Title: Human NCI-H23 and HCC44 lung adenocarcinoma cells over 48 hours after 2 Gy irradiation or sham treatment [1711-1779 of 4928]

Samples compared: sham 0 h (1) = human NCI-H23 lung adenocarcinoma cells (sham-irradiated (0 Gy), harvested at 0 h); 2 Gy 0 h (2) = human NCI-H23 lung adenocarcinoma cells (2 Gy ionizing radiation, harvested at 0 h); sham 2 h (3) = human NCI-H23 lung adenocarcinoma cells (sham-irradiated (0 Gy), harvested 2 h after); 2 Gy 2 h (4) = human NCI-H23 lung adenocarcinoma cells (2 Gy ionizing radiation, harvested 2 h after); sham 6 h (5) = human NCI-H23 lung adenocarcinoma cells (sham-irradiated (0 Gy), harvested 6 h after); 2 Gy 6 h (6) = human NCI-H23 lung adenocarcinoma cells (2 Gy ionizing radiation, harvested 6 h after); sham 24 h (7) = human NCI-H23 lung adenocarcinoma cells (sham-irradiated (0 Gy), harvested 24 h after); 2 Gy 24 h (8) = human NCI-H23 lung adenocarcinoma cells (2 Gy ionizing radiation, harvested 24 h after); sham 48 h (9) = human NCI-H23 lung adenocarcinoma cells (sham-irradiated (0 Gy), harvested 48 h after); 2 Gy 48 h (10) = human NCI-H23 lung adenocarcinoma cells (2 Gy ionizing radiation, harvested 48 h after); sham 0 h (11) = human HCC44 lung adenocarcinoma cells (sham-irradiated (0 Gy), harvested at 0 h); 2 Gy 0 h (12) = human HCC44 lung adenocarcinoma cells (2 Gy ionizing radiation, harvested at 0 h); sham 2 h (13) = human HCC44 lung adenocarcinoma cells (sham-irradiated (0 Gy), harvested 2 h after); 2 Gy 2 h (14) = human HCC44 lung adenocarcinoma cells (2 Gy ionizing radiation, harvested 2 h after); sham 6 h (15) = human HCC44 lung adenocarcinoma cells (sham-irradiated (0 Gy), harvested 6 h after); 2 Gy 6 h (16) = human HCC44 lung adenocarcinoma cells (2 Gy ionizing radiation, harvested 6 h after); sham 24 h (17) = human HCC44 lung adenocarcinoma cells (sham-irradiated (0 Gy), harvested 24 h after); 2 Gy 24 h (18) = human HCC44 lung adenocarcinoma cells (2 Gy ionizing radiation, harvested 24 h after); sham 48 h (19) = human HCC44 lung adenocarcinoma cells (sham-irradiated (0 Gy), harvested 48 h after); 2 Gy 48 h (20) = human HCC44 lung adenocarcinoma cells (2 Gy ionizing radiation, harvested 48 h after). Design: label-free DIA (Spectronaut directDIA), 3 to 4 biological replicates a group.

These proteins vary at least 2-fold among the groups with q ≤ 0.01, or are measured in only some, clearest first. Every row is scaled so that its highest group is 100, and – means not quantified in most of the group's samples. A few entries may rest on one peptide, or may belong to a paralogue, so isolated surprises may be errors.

gene	description	sham 0 h (1)	2 Gy 0 h (2)	sham 2 h (3)	2 Gy 2 h (4)	sham 6 h (5)	2 Gy 6 h (6)	sham 24 h (7)	2 Gy 24 h (8)	sham 48 h (9)	2 Gy 48 h (10)	sham 0 h (11)	2 Gy 0 h (12)	sham 2 h (13)	2 Gy 2 h (14)	sham 6 h (15)	2 Gy 6 h (16)	sham 24 h (17)	2 Gy 24 h (18)	sham 48 h (19)	2 Gy 48 h (20)
PGRMC2	Membrane-associated progesterone receptor component 2	33	41	35	31	33	34	31	27	29	33	68	73	56	68	67	57	67	64	100	75
SGSH	N-sulphoglucosamine sulphohydrolase	32	33	32	27	28	30	26	28	25	22	87	89	64	69	77	86	74	82	100	92
RAVER2	Ribonucleoprotein PTB-binding 2	78	81	74	81	90	76	83	85	100	88	24	34	38	37	34	43	37	37	38	43
MRM1	rRNA methyltransferase 1, mitochondrial	51	54	35	46	50	38	42	40	41	34	86	88	74	76	75	75	71	80	83	100
PTPRE	Receptor-type tyrosine-protein phosphatase epsilon	36	46	27	42	39	37	59	48	45	41	98	100	79	88	88	84	77	85	97	87
NIPSNAP1	Protein NipSnap homolog 1	84	87	61	63	84	71	68	68	100	75	34	34	27	29	29	28	33	38	39	60
TBL1XR1	F-box-like/WD repeat-containing protein TBL1XR1	48	47	53	40	48	48	49	43	47	41	75	77	83	84	91	90	88	88	100	87
RPE	Ribulose-phosphate 3-epimerase	61	56	87	74	61	72	80	86	81	100	21	24	24	20	23	24	36	21	32	28
SLC29A3	Equilibrative nucleoside transporter 3	26	28	29	35	18	33	25	19	15	52	62	55	68	100	64	75	84	95	89	88
NME6	Nucleoside diphosphate kinase 6	56	58	46	52	56	48	43	40	40	36	100	83	80	86	87	80	72	85	92	82
EML2	Echinoderm microtubule-associated protein-like 2	29	31	37	36	32	39	41	58	100	90	21	21	22	20	25	22	32	20	30	21
PTPMT1	Phosphatidylglycerophosphatase and protein-tyrosine phosphatase 1	49	45	34	40	47	46	45	46	57	49	88	86	78	81	80	83	74	83	97	100
TOMM40	Mitochondrial import receptor subunit TOM40 homolog	71	64	56	61	61	57	43	41	32	33	98	100	88	91	91	94	70	84	70	71
SGMS2	Phosphatidylcholine:ceramide cholinephosphotransferase 2	46	49	25	44	41	36	24	35	24	36	83	91	93	81	74	100	74	85	59	74
NCAPH	Condensin complex subunit 2	78	78	88	93	87	93	90	99	100	96	43	40	53	47	44	49	48	43	44	48
WRAP73	WD repeat-containing protein WRAP73	68	68	85	89	86	85	97	94	98	100	36	29	47	45	34	45	45	43	35	35
GRAMD1A	Protein Aster-A	42	42	35	42	41	38	34	35	41	40	100	85	88	82	85	93	65	73	66	72
TNRC6A	Trinucleotide repeat-containing gene 6A protein	38	36	41	42	41	37	34	30	28	28	82	74	100	76	91	79	76	75	58	63
CCM2	Cerebral cavernous malformations 2 protein	86	100	86	81	99	84	79	88	91	81	48	28	39	53	36	36	33	43	36	45
COPS4	COP9 signalosome complex subunit 4	74	67	85	79	81	90	87	92	100	94	36	36	41	43	43	42	52	39	44	36
CEBPB	CCAAT/enhancer-binding protein beta	100	40	27	18	29	26	32	26	46	35	13	15	7	11	9	10	8	14	11	7
HERC4	Probable E3 ubiquitin-protein ligase HERC4	55	53	69	73	55	74	74	90	100	83	24	23	28	27	27	26	41	30	31	28
KLC4	Kinesin light chain 4	52	54	79	55	58	70	83	74	98	100	–	60	19	22	25	18	29	24	32	25
DNAJC11	DnaJ homolog subfamily C member 11	60	58	43	55	57	47	40	40	30	31	100	92	86	91	84	89	69	88	65	77
CDH2	Cadherin-2	80	100	88	66	90	83	85	69	88	97	–	–	–	29	–	4	–	–	–	–
IRAK4	Interleukin-1 receptor-associated kinase 4	64	56	75	77	67	87	79	92	100	95	27	–	20	31	34	31	32	28	40	31
OVCA2	Esterase OVCA2	92	90	90	94	90	100	89	95	97	87	38	36	34	35	33	40	37	34	41	42
NRG1	Pro-neuregulin-1, membrane-bound isoform	49	46	43	53	37	46	37	41	51	61	87	70	66	56	97	90	83	100	82	80
CDC42EP1	Cdc42 effector protein 1	71	80	63	67	71	64	58	52	40	36	95	100	79	83	81	85	75	84	92	87
ARFIP1	Arfaptin-1	28	33	41	37	34	37	33	33	36	46	52	53	61	53	62	61	80	70	100	84
LZIC	Protein LZIC	74	75	96	76	70	89	100	84	95	98	38	36	36	40	39	34	37	28	43	26
UBA1	Ubiquitin-like modifier-activating enzyme 1	54	54	71	70	59	76	78	89	100	93	33	32	31	31	31	33	49	30	38	28
ADPRS	ADP-ribosylhydrolase ARH3	70	72	81	84	70	87	82	95	86	100	41	40	39	37	39	33	42	30	41	37
SH3PXD2B	SH3 and PX domain-containing protein 2B	82	89	83	80	93	89	93	93	99	100	43	43	50	45	46	43	47	42	51	58
NEK6	Serine/threonine-protein kinase Nek6	39	37	37	43	47	36	38	40	43	49	86	86	98	85	100	96	76	92	68	80
GPAT4	Glycerol-3-phosphate acyltransferase 4	100	98	74	84	96	84	79	79	90	74	45	42	41	44	41	44	38	42	37	47
OTUB1	Ubiquitin thioesterase OTUB1	60	55	78	79	62	83	87	98	93	100	27	26	29	31	29	31	45	26	35	27
GSTZ1	maleylacetoacetate isomerase	99	92	73	78	89	90	89	96	100	86	41	41	44	50	44	43	51	49	63	65
BIN3	Bridging integrator 3	76	93	100	86	88	94	89	80	86	93	45	31	56	54	52	52	47	39	34	38
TIPIN	TIMELESS-interacting protein	62	58	100	65	52	91	86	83	71	82	16	14	22	21	17	16	38	12	29	16
HDGF	Hepatoma-derived growth factor	59	67	93	68	67	89	95	79	95	100	27	28	29	34	38	29	50	32	55	39
NRDC	Nardilysin	63	62	83	84	69	87	88	100	86	93	33	28	31	33	32	35	51	30	38	28
TJP1	Tight junction protein 1	61	53	55	51	55	49	58	42	47	31	86	83	100	86	94	93	84	95	80	75
CEP43	Centrosomal protein 43	84	65	100	79	72	97	78	79	69	84	38	41	37	38	36	36	40	26	46	21
GADD45GIP1	Large ribosomal subunit protein mL64	55	54	43	42	48	37	38	36	27	25	89	83	63	75	75	72	71	80	100	83
GOLPH3L	Golgi phosphoprotein 3-like	33	36	41	41	39	43	44	44	49	47	55	60	98	81	89	91	100	80	94	80
LIAS	Lipoyl synthase, mitochondrial	59	47	37	40	37	40	34	32	33	41	89	91	88	82	81	86	89	100	99	90
DUT	Deoxyuridine 5'-triphosphate nucleotidohydrolase, mitochondrial	89	89	100	94	84	97	91	91	69	71	33	32	33	35	36	32	51	39	55	41
ZNF787	Zinc finger protein 787	60	50	48	45	40	43	36	33	35	32	98	82	93	95	99	100	94	95	93	89
GRN	Progranulin	39	45	37	31	29	34	35	29	35	35	61	66	51	54	63	63	68	78	100	80
CCN2	CCN family member 2	76	82	77	81	61	46	46	40	25	23	80	100	90	88	74	61	41	54	33	40
CCDC50	Coiled-coil domain-containing protein 50	26	35	29	29	31	37	37	34	36	35	73	70	74	72	78	77	87	86	100	77
A1BG	Alpha-1B-glycoprotein	45	59	42	55	42	52	28	23	16	32	93	100	87	84	76	78	39	46	29	25
IMP3	U3 small nucleolar ribonucleoprotein protein IMP3	100	55	55	56	55	48	52	48	44	46	30	31	24	26	29	24	23	28	18	21
CLDN1	Claudin-1	89	100	87	76	96	78	62	66	51	49	29	28	24	29	36	31	40	45	81	75
PCMT1	Protein-L-isoaspartate(D-aspartate) O-methyltransferase	84	86	92	87	85	86	87	84	92	100	42	43	39	42	42	40	48	41	45	42
IRF2BPL	Probable E3 ubiquitin-protein ligase IRF2BPL	82	87	99	83	95	96	100	84	93	82	32	36	38	41	39	39	33	30	48	37
PLIN2	Perilipin-2	71	89	79	68	71	79	59	47	47	48	72	100	60	64	51	49	30	23	81	68
RPAP2	Putative RNA polymerase II subunit B1 CTD phosphatase RPAP2	61	59	79	92	65	76	96	98	98	100	42	30	42	38	36	43	37	32	36	35
GNAL	Guanine nucleotide-binding protein G(olf) subunit alpha	63	56	80	83	77	97	89	89	85	100	33	36	28	28	27	29	44	25	34	25
P2RX4	P2X purinoceptor 4	61	73	45	40	61	60	75	81	100	82	–	–	22	41	19	–	17	15	26	17
THEM6	Protein THEM6	100	95	86	85	95	96	81	81	86	73	45	46	42	45	41	43	48	52	59	68
MTHFD2	Bifunctional methylenetetrahydrofolate dehydrogenase/cyclohydrolase, mitochondrial	58	55	42	48	52	45	41	40	39	36	100	100	80	84	89	94	72	83	81	87
DCTN1	Dynactin subunit 1	68	70	89	80	75	84	82	91	100	95	38	42	44	42	44	44	52	41	43	37
RAB9A	Ras-related protein Rab-9A	47	50	37	47	47	43	37	41	42	45	99	100	89	83	84	97	89	99	79	88
RTF1	RNA polymerase-associated protein RTF1 homolog	74	69	92	82	75	85	100	95	96	96	30	29	44	41	39	41	52	34	42	38
NUSAP1	Nucleolar and spindle-associated protein 1	72	57	79	58	68	76	76	100	67	80	29	26	40	44	33	66	38	48	49	45
RAB34	Ras-related protein Rab-34	50	51	41	47	51	46	42	47	50	52	95	86	84	88	84	84	88	100	85	94
PPP1R7	Protein phosphatase 1 regulatory subunit 7	56	60	71	74	57	77	82	92	97	100	34	27	33	30	36	33	48	31	38	30